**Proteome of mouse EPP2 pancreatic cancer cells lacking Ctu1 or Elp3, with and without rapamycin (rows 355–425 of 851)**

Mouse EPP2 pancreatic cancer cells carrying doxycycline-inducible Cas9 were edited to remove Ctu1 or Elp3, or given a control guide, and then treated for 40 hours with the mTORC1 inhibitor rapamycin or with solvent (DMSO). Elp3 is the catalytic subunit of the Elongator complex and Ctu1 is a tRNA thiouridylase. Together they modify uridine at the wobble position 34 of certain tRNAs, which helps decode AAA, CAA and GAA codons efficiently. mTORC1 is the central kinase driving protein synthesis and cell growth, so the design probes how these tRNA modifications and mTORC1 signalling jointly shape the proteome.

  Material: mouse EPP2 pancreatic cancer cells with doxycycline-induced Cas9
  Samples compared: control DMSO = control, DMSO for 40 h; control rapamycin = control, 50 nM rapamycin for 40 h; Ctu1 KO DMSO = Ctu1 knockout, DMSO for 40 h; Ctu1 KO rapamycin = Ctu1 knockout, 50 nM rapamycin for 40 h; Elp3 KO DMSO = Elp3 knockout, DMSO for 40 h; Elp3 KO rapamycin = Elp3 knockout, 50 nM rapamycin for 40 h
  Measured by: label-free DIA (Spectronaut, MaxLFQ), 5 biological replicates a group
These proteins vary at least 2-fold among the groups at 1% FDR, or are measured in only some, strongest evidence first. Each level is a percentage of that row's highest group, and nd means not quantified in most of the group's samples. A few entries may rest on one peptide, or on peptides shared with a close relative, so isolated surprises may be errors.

gene	control DMSO	control rapamycin	Ctu1 KO DMSO	Ctu1 KO rapamycin	Elp3 KO DMSO	Elp3 KO rapamycin
Bpgm	100	77	98	64	80	44
Dkk2	25	71	30	58	44	100
Bdh1	100	46	80	54	58	42
Aifm2	51	48	55	100	59	90
Cavin1	46	59	74	98	78	100
Parp3	47	74	49	97	51	100
Atp6v0d1	48	51	53	88	62	100
Asap1	49	65	59	92	65	100
Cwc22	100	78	76	49	68	47
Rbm47	41	56	52	76	63	100
Aldh4a1	46	48	64	97	74	100
Rpf1	100	71	62	38	72	40
Spc25	100	89	90	52	77	45
Fam111a	100	91	67	49	67	53
Slc3a2	62	32	73	53	100	70
Irgm1	34	65	51	100	48	85
Gaa	42	57	51	82	60	100
Pepd	49	52	60	87	75	100
Utp11	100	70	58	41	59	47
Znf24	100	89	98	57	78	48
Tmed3	37	70	49	98	45	100
Ccndbp1	34	59	67	94	62	100
Rps19	100	82	90	55	90	45
Llph	100	77	85	39	90	38
Nsd1	100	95	78	50	73	49
Egr3	40	81	52	97	71	100
Adarb1	100	69	78	52	74	47
Sh3bgrl3	38	67	54	87	68	100
Slc27a1	46	50	33	88	39	100
Trim65	49	49	70	86	78	100
Spc24	100	87	85	30	56	28
Cenph	87	100	79	55	62	48
Esr1	100	79	69	43	59	41
Dnmbp	50	62	63	100	70	96
Trit1	100	81	62	53	42	56
Dnajc9	100	88	72	52	67	46
Ugdh	50	70	57	100	55	90
Yipf4	40	52	51	83	55	100
Fads1	100	87	98	52	81	40
Eif6	60	50	71	84	85	100
Tbc1d31	100	83	78	64	76	44
Zfp619	100	78	84	56	78	42
Sall2	97	100	81	37	63	42
Zfp958	100	75	63	47	66	31
Cdh3	17	13	19	46	31	100
Tln2	43	59	69	86	77	100
Srrm2	100	84	90	49	80	45
Msmo1	100	89	65	40	62	31
Suox	43	55	61	100	74	98
Psmc3ip	91	100	75	58	74	42
Acsl3	100	88	63	45	55	47
Pphln1	100	88	87	58	74	49
Chek1	88	72	97	51	100	45
Phb1	100	74	79	50	67	53
Gpnmb	31	48	37	92	56	100
Gba1	41	48	49	88	62	100
Pinx1	100	74	69	41	83	48
Dpp7	37	59	37	70	40	100
Epb41l1	49	61	51	85	58	100
Mtch1	37	56	55	100	66	99
Ca12	75	100	61	34	64	45
Chrac1	100	89	72	38	58	48
Znf622	52	48	68	87	84	100
Gxylt2	35	72	66	100	61	94
Ppm1l	54	49	88	96	89	100
Cep55	100	80	77	48	71	48
Ghdc	45	45	51	100	50	100
Stard13	49	48	72	100	63	85
Fdps	92	100	62	47	45	36
Cyb5r1	48	50	66	97	93	100
Lig1	100	90	77	53	67	49